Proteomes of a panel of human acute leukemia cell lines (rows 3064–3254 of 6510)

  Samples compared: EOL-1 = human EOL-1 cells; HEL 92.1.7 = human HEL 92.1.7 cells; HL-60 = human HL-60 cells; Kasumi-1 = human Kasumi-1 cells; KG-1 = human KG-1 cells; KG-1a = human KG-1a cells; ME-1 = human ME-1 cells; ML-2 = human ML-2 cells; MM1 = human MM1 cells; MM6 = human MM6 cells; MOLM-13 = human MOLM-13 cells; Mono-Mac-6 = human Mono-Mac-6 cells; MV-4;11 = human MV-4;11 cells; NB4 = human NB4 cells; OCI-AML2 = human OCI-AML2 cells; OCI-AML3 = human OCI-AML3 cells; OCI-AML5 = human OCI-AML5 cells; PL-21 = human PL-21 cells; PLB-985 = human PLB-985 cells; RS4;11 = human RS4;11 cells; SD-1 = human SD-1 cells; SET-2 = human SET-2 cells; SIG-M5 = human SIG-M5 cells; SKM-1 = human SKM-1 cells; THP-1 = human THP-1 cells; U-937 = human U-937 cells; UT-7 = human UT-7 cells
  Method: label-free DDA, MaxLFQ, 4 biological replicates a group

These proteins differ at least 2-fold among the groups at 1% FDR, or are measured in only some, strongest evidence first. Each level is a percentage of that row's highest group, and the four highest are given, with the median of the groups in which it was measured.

  SLK — Kasumi-1 (100), SKM-1 (84), KG-1a (80), PLB-985 (79), median of 27 (58)
  TIMM23/TIMM23B — HL-60 (100), U-937 (85), SIG-M5 (73), MM6 (71), median of 27 (57)
  YARS1 — HEL 92.1.7 (100), PL-21 (77), UT-7 (74), RS4;11 (69), median of 27 (51)
  NRDC — SET-2 (100), UT-7 (93), U-937 (85), HEL 92.1.7 (79), median of 27 (60)
  NUP205 — HL-60 (100), NB4 (61), ML-2 (54), THP-1 (53), median of 27 (39)
  UBQLN1 — Mono-Mac-6 (100), OCI-AML5 (81), ML-2 (79), RS4;11 (78), median of 27 (60)
  TECR — HL-60 (100), THP-1 (73), MM1 (71), ML-2 (65), median of 27 (45)
  PEX5 — Kasumi-1 (100), MV-4;11 (95), PL-21 (92), HL-60 (79), median of 26 (46)
  TXNDC9 — U-937 (100), THP-1 (95), PLB-985 (94), OCI-AML5 (84), median of 27 (61)
  PPP2CB — UT-7 (100), RS4;11 (67), MOLM-13 (62), OCI-AML3 (55), median of 24 (44)
  CUL3 — NB4 (100), SIG-M5 (99), SET-2 (96), HEL 92.1.7 (95), median of 27 (73)
  WASHC4 — ML-2 (100), OCI-AML3 (92), MOLM-13 (90), Kasumi-1 (88), median of 27 (59)
  ARF4 — Mono-Mac-6 (100), NB4 (82), MM6 (80), SD-1 (78), median of 27 (54)
  XPO5 — U-937 (100), KG-1 (87), THP-1 (75), SET-2 (75), median of 27 (53)
  MYADM — HL-60 (100), ML-2 (85), THP-1 (70), EOL-1 (64), median of 22 (35)
  NCOA2 — KG-1a (100), KG-1 (94), MOLM-13 (58), RS4;11 (52), median of 25 (29)
  FUS — OCI-AML2 (100), NB4 (87), MV-4;11 (81), OCI-AML5 (77), median of 27 (61)
  DCAKD — Kasumi-1 (100), RS4;11 (57), ML-2 (54), SD-1 (53), median of 23 (36)
  IGBP1 — U-937 (100), NB4 (79), PL-21 (73), SIG-M5 (69), median of 27 (58)
  GADD45GIP1 — HL-60 (100), PLB-985 (76), SIG-M5 (63), MV-4;11 (58), median of 27 (46)
  DDX50 — Kasumi-1 (100), MM1 (82), KG-1 (77), NB4 (72), median of 27 (58)
  SCAMP1 — MM1 (100), ME-1 (86), PLB-985 (86), Kasumi-1 (81), median of 27 (53)
  ANXA11 — HL-60 (100), SKM-1 (94), KG-1 (90), ME-1 (82), median of 27 (55)
  POLDIP2 — HL-60 (100), NB4 (55), ME-1 (52), SET-2 (50), median of 27 (39)
  NOL7 — PLB-985 (100), HEL 92.1.7 (79), SIG-M5 (77), SD-1 (74), median of 27 (56)
  EMC1 — HL-60 (100), U-937 (84), MM6 (75), Mono-Mac-6 (62), median of 27 (47)
  HNRNPUL2 — ME-1 (100), SET-2 (85), MV-4;11 (82), RS4;11 (81), median of 27 (53)
  PACSIN2 — MM1 (100), PLB-985 (76), SET-2 (72), RS4;11 (69), median of 27 (50)
  MRPS27 — HL-60 (100), ME-1 (76), PLB-985 (67), SD-1 (66), median of 27 (48)
  YBX3 — SIG-M5 (100), UT-7 (96), OCI-AML2 (94), PLB-985 (93), median of 25 (54)
  TMEM68 — ME-1 (100), HL-60 (86), ML-2 (68), KG-1 (68), median of 25 (36)
  ZNF326 — UT-7 (100), RS4;11 (89), HEL 92.1.7 (87), PLB-985 (80), median of 27 (64)
  PKM — U-937 (100), Mono-Mac-6 (95), OCI-AML2 (89), PL-21 (84), median of 27 (58)
  C1orf52 — THP-1 (100), Mono-Mac-6 (87), UT-7 (86), U-937 (61), median of 27 (38)
  RABIF — OCI-AML2 (100), KG-1 (86), UT-7 (76), Mono-Mac-6 (75), median of 27 (51)
  PGP — MM1 (100), PL-21 (98), OCI-AML3 (97), MM6 (96), median of 27 (71)
  RANBP3 — UT-7 (100), KG-1a (91), OCI-AML5 (90), EOL-1 (78), median of 27 (54)
  BNIP2 — SKM-1 (100), THP-1 (98), ML-2 (84), U-937 (73), median of 27 (48)
  MRPL17 — HL-60 (100), SD-1 (87), SET-2 (80), ME-1 (75), median of 27 (50)
  RLIG1 — HL-60 (100), Kasumi-1 (91), KG-1 (71), PLB-985 (67), median of 25 (54)
  ITPK1 — MM1 (100), KG-1 (83), KG-1a (81), OCI-AML3 (78), median of 26 (45)
  YTHDF3 — KG-1 (100), KG-1a (87), MOLM-13 (73), MM1 (69), median of 27 (57)
  UFD1 — SET-2 (100), Mono-Mac-6 (89), U-937 (86), MM6 (78), median of 27 (65)
  NCL — HEL 92.1.7 (100), KG-1a (78), SKM-1 (71), SET-2 (69), median of 27 (58)
  TSR1 — U-937 (100), SD-1 (94), UT-7 (89), EOL-1 (87), median of 27 (60)
  IMMT — HL-60 (100), PLB-985 (63), NB4 (61), Kasumi-1 (58), median of 27 (48)
  TXNDC5 — SD-1 (100), NB4 (90), HL-60 (89), Mono-Mac-6 (76), median of 27 (52)
  RPP30 — RS4;11 (100), NB4 (88), MV-4;11 (83), EOL-1 (82), median of 27 (57)
  STK26 — SET-2 (100), KG-1 (90), OCI-AML5 (85), HL-60 (85), median of 27 (59)
  PPP6R3 — KG-1a (100), Mono-Mac-6 (65), KG-1 (65), OCI-AML3 (60), median of 27 (50)
  ACSM3 — SET-2 (100), HEL 92.1.7 (31), UT-7 (8), ME-1 (3)
  SUGP1 — KG-1a (100), RS4;11 (87), OCI-AML5 (86), SD-1 (86), median of 27 (73)
  WDR1 — SKM-1 (100), THP-1 (88), PL-21 (88), SET-2 (80), median of 27 (64)
  MLLT1 — UT-7 (100), MV-4;11 (95), EOL-1 (90), MM6 (88), median of 27 (65)
  WASHC3 — ML-2 (100), MV-4;11 (94), OCI-AML3 (85), RS4;11 (84), median of 27 (56)
  LHPP — SET-2 (100), KG-1a (63), NB4 (49), HEL 92.1.7 (48), median of 15 (28)
  ARF6 — MOLM-13 (100), KG-1a (99), ML-2 (97), MV-4;11 (90), median of 27 (66)
  ABCD3 — ML-2 (100), Kasumi-1 (88), ME-1 (87), HL-60 (72), median of 27 (47)
  NOL9 — HL-60 (100), RS4;11 (98), SIG-M5 (83), Kasumi-1 (76), median of 27 (59)
  LRRFIP2 — SET-2 (100), RS4;11 (93), SD-1 (84), KG-1a (78), median of 27 (35)
  GEMIN5 — PLB-985 (100), UT-7 (87), HL-60 (86), SIG-M5 (71), median of 27 (47)
  MCEE — HL-60 (100), ME-1 (79), MM1 (71), Kasumi-1 (62), median of 23 (38)
  PIK3R1 — ME-1 (100), ML-2 (96), RS4;11 (88), Kasumi-1 (74), median of 27 (52)
  ACTN4 — SET-2 (100), UT-7 (92), PL-21 (89), THP-1 (78), median of 27 (61)
  APEH — ME-1 (100), Mono-Mac-6 (97), SET-2 (95), SKM-1 (91), median of 27 (68)
  MACO1 — UT-7 (100), HEL 92.1.7 (48), SET-2 (46), KG-1a (45), median of 24 (28)
  KIF20B — ML-2 (100), RS4;11 (87), OCI-AML3 (82), THP-1 (78), median of 27 (46)
  DYNLT1 — KG-1 (100), SET-2 (100), KG-1a (75), THP-1 (75), median of 26 (47)
  TRIM24 — UT-7 (100), Kasumi-1 (100), ME-1 (96), ML-2 (92), median of 27 (66)
  XPNPEP1 — Kasumi-1 (100), OCI-AML5 (74), PL-21 (70), SKM-1 (69), median of 27 (54)
  SGK3 — MM1 (100), MOLM-13 (93), EOL-1 (71), OCI-AML5 (55), median of 16 (40)
  MAP2K7 — UT-7 (100), OCI-AML5 (89), Kasumi-1 (74), OCI-AML3 (72), median of 27 (54)
  U2AF1 — UT-7 (100), THP-1 (93), KG-1 (84), Kasumi-1 (79), median of 27 (67)
  NDUFV3 — HL-60 (100), SET-2 (93), OCI-AML3 (91), MV-4;11 (86), median of 27 (57)
  DUS1L — MM6 (100), Mono-Mac-6 (79), PLB-985 (75), HL-60 (68), median of 27 (46)
  NCSTN — THP-1 (100), HL-60 (78), SIG-M5 (66), SKM-1 (65), median of 27 (54)
  COPG2 — OCI-AML3 (100), ML-2 (99), MM1 (88), RS4;11 (85), median of 27 (58)
  MAP4 — SD-1 (100), NB4 (93), SIG-M5 (86), RS4;11 (78), median of 27 (53)
  DSCC1 — KG-1 (100), KG-1a (72), ML-2 (58), RS4;11 (56), median of 26 (36)
  ABT1 — PLB-985 (100), HL-60 (86), KG-1 (84), UT-7 (75), median of 27 (53)
  EXOC6 — Kasumi-1 (100), ME-1 (97), Mono-Mac-6 (90), HL-60 (80), median of 27 (60)
  NDUFA4 — EOL-1 (100), MM1 (88), ME-1 (87), MOLM-13 (80), median of 27 (48)
  ERG28 — MM1 (100), HL-60 (94), ME-1 (78), KG-1a (71), median of 21 (47)
  GINS2 — RS4;11 (100), SD-1 (87), SET-2 (77), PL-21 (70), median of 26 (44)
  STX7 — UT-7 (100), OCI-AML2 (98), Kasumi-1 (86), ME-1 (83), median of 27 (59)
  DHX30 — THP-1 (100), SET-2 (100), Kasumi-1 (97), MM6 (90), median of 27 (70)
  FASN — THP-1 (100), SET-2 (93), Mono-Mac-6 (93), MM6 (92), median of 27 (65)
  COX6B1 — MOLM-13 (100), MV-4;11 (86), EOL-1 (78), MM1 (77), median of 27 (60)
  CUX1 — RS4;11 (100), NB4 (89), HEL 92.1.7 (82), PLB-985 (77), median of 27 (61)
  TBC1D24 — ME-1 (100), RS4;11 (97), SKM-1 (89), NB4 (86), median of 27 (55)
  EIF4ENIF1 — SET-2 (100), SD-1 (62), KG-1 (59), THP-1 (50), median of 27 (37)
  HSF1 — SKM-1 (100), KG-1 (95), SIG-M5 (88), OCI-AML3 (88), median of 27 (53)
  CLN6 — HL-60 (100), ML-2 (88), U-937 (70), THP-1 (52), median of 27 (38)
  GAPVD1 — SKM-1 (100), ML-2 (93), OCI-AML5 (92), SET-2 (92), median of 27 (71)
  VPS29 — HL-60 (100), ME-1 (95), MV-4;11 (95), OCI-AML3 (92), median of 27 (77)
  PDS5A — NB4 (100), EOL-1 (99), U-937 (79), Mono-Mac-6 (74), median of 27 (58)
  CANT1 — MM6 (100), OCI-AML3 (66), Mono-Mac-6 (63), PL-21 (57), median of 25 (37)
  RPS28 — U-937 (100), SD-1 (83), HEL 92.1.7 (81), EOL-1 (70), median of 27 (55)
  CHMP5 — NB4 (100), SET-2 (73), THP-1 (67), OCI-AML2 (65), median of 27 (47)
  USP10 — PL-21 (100), SET-2 (92), SKM-1 (91), KG-1a (90), median of 27 (66)
  MRPS22 — HL-60 (100), ME-1 (78), PLB-985 (75), SIG-M5 (73), median of 27 (57)
  COQ6 — OCI-AML2 (100), OCI-AML3 (100), ME-1 (85), MM1 (81), median of 27 (58)
  EMILIN2 — MM6 (100), Mono-Mac-6 (91), ML-2 (84), U-937 (78), median of 21 (51)
  RNF170 — MOLM-13 (100), MM1 (79), Mono-Mac-6 (78), OCI-AML5 (72), median of 24 (43)
  TM9SF3 — HL-60 (100), Kasumi-1 (62), ML-2 (55), U-937 (52), median of 27 (39)
  SLC39A11 — MM1 (100), PL-21 (96), Mono-Mac-6 (91), MOLM-13 (81), median of 26 (43)
  NUTF2 — Kasumi-1 (100), RS4;11 (100), PLB-985 (86), EOL-1 (75), median of 27 (63)
  WDHD1 — KG-1a (100), KG-1 (74), HL-60 (73), SET-2 (66), median of 27 (47)
  UCHL3 — U-937 (100), PL-21 (88), MM1 (88), Mono-Mac-6 (81), median of 27 (56)
  MRPS15 — HL-60 (100), ME-1 (81), SD-1 (74), SIG-M5 (73), median of 27 (52)
  PPP1R10 — UT-7 (100), EOL-1 (93), RS4;11 (84), OCI-AML3 (81), median of 27 (65)
  CFAP20 — RS4;11 (100), Kasumi-1 (99), NB4 (75), HEL 92.1.7 (73), median of 27 (54)
  ELP5 — OCI-AML5 (100), HL-60 (71), KG-1a (65), SIG-M5 (65), median of 27 (51)
  CRYZL1 — HEL 92.1.7 (100), UT-7 (84), MM1 (80), SET-2 (70), median of 27 (39)
  GNB4 — HL-60 (100), OCI-AML5 (94), OCI-AML2 (86), OCI-AML3 (86), median of 27 (64)
  CFDP1 — SET-2 (100), PL-21 (87), UT-7 (79), KG-1a (73), median of 27 (41)
  GSK3A — UT-7 (100), KG-1a (95), SET-2 (88), SD-1 (82), median of 27 (63)
  MTF2 — RS4;11 (100), THP-1 (76), Kasumi-1 (74), HEL 92.1.7 (72), median of 27 (46)
  POR — KG-1 (100), MOLM-13 (86), SKM-1 (83), NB4 (82), median of 27 (68)
  RAB6B — SET-2 (100), HEL 92.1.7 (93), Kasumi-1 (59), UT-7 (48), median of 7 (48)
  GNAI2 — HL-60 (100), ML-2 (84), Mono-Mac-6 (81), SKM-1 (78), median of 27 (62)
  PPP1R21 — MM1 (100), OCI-AML3 (70), SKM-1 (53), MOLM-13 (50), median of 27 (34)
  EPM2AIP1 — KG-1a (100), NB4 (80), SET-2 (76), SD-1 (76), median of 20 (33)
  UBE2V1 — SET-2 (100), MOLM-13 (96), PL-21 (88), KG-1 (87), median of 27 (69)
  MEF2C — RS4;11 (100), OCI-AML2 (47), SET-2 (30), MOLM-13 (30), median of 12 (23)
  SLC38A1 — SD-1 (100), HL-60 (90), RS4;11 (83), PLB-985 (83), median of 15 (41)
  NOL10 — ME-1 (100), HEL 92.1.7 (86), PLB-985 (73), KG-1 (63), median of 27 (51)
  TMEM87B — KG-1 (100), HL-60 (91), KG-1a (76), Kasumi-1 (69), median of 25 (46)
  PDCD10 — SET-2 (100), SD-1 (96), HEL 92.1.7 (90), ME-1 (80), median of 27 (58)
  ST7 — UT-7 (100), KG-1 (70), HL-60 (60), SET-2 (60), median of 21 (40)
  SLC2A5 — THP-1 (100), PLB-985 (76), HL-60 (58), MV-4;11 (57), median of 13 (32)
  B4GALT1 — SD-1 (100), MM6 (54), SKM-1 (50), PL-21 (40), median of 20 (31)
  POLR1F — NB4 (100), PL-21 (100), KG-1 (84), HL-60 (82), median of 27 (61)
  GUK1 — SET-2 (100), KG-1 (93), SD-1 (77), Kasumi-1 (77), median of 27 (57)
  MKRN2 — MM6 (100), U-937 (98), MM1 (72), RS4;11 (63), median of 27 (49)
  BORCS6 — SD-1 (100), ML-2 (99), OCI-AML3 (98), EOL-1 (88), median of 25 (64)
  AKR1C3 — SET-2 (100), KG-1a (42), MM1 (20), RS4;11 (8)
  EXOG — SD-1 (100), U-937 (57), ML-2 (41), EOL-1 (37), median of 23 (26)
  NFATC2IP — U-937 (100), SD-1 (92), OCI-AML2 (90), PL-21 (90), median of 27 (69)
  MRPL11 — HL-60 (100), ME-1 (92), SD-1 (90), EOL-1 (76), median of 27 (48)
  MTO1 — EOL-1 (100), MV-4;11 (45), HL-60 (35), MOLM-13 (33), median of 22 (21)
  KHSRP — UT-7 (100), RS4;11 (78), Mono-Mac-6 (77), HEL 92.1.7 (74), median of 27 (66)
  RPL19 — SD-1 (100), SET-2 (91), OCI-AML5 (77), SIG-M5 (75), median of 27 (59)
  RCOR3 — OCI-AML2 (100), KG-1 (97), ME-1 (85), SIG-M5 (81), median of 27 (57)
  CHMP6 — KG-1 (100), ME-1 (96), Mono-Mac-6 (84), EOL-1 (73), median of 27 (49)
  DNAAF5 — ME-1 (100), PLB-985 (95), OCI-AML2 (94), Kasumi-1 (93), median of 27 (75)
  EIF1 — RS4;11 (100), THP-1 (87), OCI-AML5 (84), SD-1 (82), median of 27 (58)
  MRPS26 — HL-60 (100), SD-1 (80), PLB-985 (69), MOLM-13 (68), median of 27 (50)
  GRIPAP1 — Mono-Mac-6 (100), MM6 (86), MM1 (83), SIG-M5 (76), median of 27 (53)
  PNPT1 — HL-60 (100), KG-1 (60), SIG-M5 (56), MOLM-13 (51), median of 27 (43)
  ECHS1 — HL-60 (100), Kasumi-1 (94), ML-2 (81), MV-4;11 (74), median of 27 (57)
  PELP1 — RS4;11 (100), HEL 92.1.7 (82), OCI-AML3 (80), SD-1 (75), median of 27 (55)
  ZYG11B — SET-2 (100), SKM-1 (68), UT-7 (50), OCI-AML2 (50), median of 24 (36)
  KIAA1143 — NB4 (100), U-937 (96), KG-1a (87), PL-21 (82), median of 27 (56)
  NUDT9 — ME-1 (100), PL-21 (94), PLB-985 (94), EOL-1 (91), median of 27 (65)
  TRMT1L — SKM-1 (100), SIG-M5 (78), OCI-AML5 (73), UT-7 (71), median of 27 (53)
  RRP15 — KG-1 (100), OCI-AML2 (91), HEL 92.1.7 (89), SKM-1 (85), median of 27 (59)
  MIA3 — HL-60 (100), ML-2 (68), SKM-1 (66), NB4 (65), median of 27 (47)
  SUPT4H1 — UT-7 (100), SET-2 (54), RS4;11 (53), PLB-985 (48), median of 23 (37)
  ADSS2 — SKM-1 (100), OCI-AML2 (85), KG-1 (83), U-937 (77), median of 27 (56)
  PMPCA — HL-60 (100), PLB-985 (77), SIG-M5 (54), Kasumi-1 (52), median of 27 (41)
  MAD2L1 — PL-21 (100), SKM-1 (92), RS4;11 (83), HL-60 (82), median of 27 (50)
  AP1S2 — MV-4;11 (100), SET-2 (96), RS4;11 (93), KG-1 (81), median of 25 (48)
  SMC4 — U-937 (100), ML-2 (97), OCI-AML2 (91), MM6 (85), median of 27 (67)
  IDH3B — HL-60 (100), U-937 (88), SD-1 (73), PLB-985 (68), median of 27 (44)
  ZNF830 — NB4 (100), SIG-M5 (76), THP-1 (75), OCI-AML2 (74), median of 26 (55)
  SSB — HEL 92.1.7 (100), ME-1 (84), U-937 (60), SET-2 (59), median of 27 (45)
  PMPCB — HL-60 (100), Kasumi-1 (65), PLB-985 (63), MM6 (54), median of 27 (44)
  CARMIL1 — SD-1 (100), SET-2 (4), HEL 92.1.7 (2)
  GCN1 — ML-2 (100), SET-2 (82), SD-1 (78), HL-60 (77), median of 27 (57)
  ARHGEF1 — MV-4;11 (100), MOLM-13 (95), OCI-AML3 (87), OCI-AML5 (85), median of 27 (66)
  CWF19L1 — Kasumi-1 (100), HL-60 (91), U-937 (79), NB4 (79), median of 27 (70)
  CCAR2 — MOLM-13 (100), RS4;11 (97), MV-4;11 (89), OCI-AML3 (89), median of 27 (63)
  SAR1B — SD-1 (100), MM1 (98), SKM-1 (90), SIG-M5 (71), median of 27 (52)
  GIT1 — RS4;11 (100), ME-1 (85), SET-2 (74), KG-1a (63), median of 27 (47)
  PNO1 — HEL 92.1.7 (100), SD-1 (89), SIG-M5 (83), U-937 (83), median of 27 (64)
  ETFB — MM1 (100), SIG-M5 (96), HL-60 (95), MOLM-13 (93), median of 27 (70)
  RNASEH2A — ML-2 (100), THP-1 (96), OCI-AML2 (91), OCI-AML5 (91), median of 27 (64)
  MPST — SET-2 (100), KG-1 (86), SKM-1 (81), HEL 92.1.7 (80), median of 27 (51)
  CCT8 — HEL 92.1.7 (100), MOLM-13 (93), SIG-M5 (87), U-937 (87), median of 27 (71)
  UBE4A — KG-1a (100), ME-1 (84), KG-1 (68), SET-2 (62), median of 27 (51)
  TCP1 — HEL 92.1.7 (100), EOL-1 (94), U-937 (92), HL-60 (91), median of 27 (79)
  KLC2 — RS4;11 (100), ML-2 (52), KG-1 (51), KG-1a (50), median of 24 (39)
  NACC1 — OCI-AML5 (100), UT-7 (100), KG-1a (97), SET-2 (88), median of 27 (67)
  NDUFAF3 — HL-60 (100), SIG-M5 (53), ML-2 (51), RS4;11 (50), median of 27 (37)
  CEP170 — OCI-AML2 (100), OCI-AML5 (99), UT-7 (83), SET-2 (76), median of 27 (56)
  BPNT1 — SIG-M5 (100), OCI-AML2 (92), OCI-AML3 (73), Mono-Mac-6 (73), median of 27 (49)
  STRN — HEL 92.1.7 (100), SET-2 (85), SKM-1 (72), ME-1 (71), median of 27 (53)
  PLEKHF1 — U-937 (100), SD-1 (76), KG-1 (67), KG-1a (44), median of 17 (25)
  LARP4 — SIG-M5 (100), SD-1 (93), KG-1 (93), UT-7 (93), median of 27 (55)
  RNF114 — PLB-985 (100), Mono-Mac-6 (87), MM6 (83), PL-21 (83), median of 27 (58)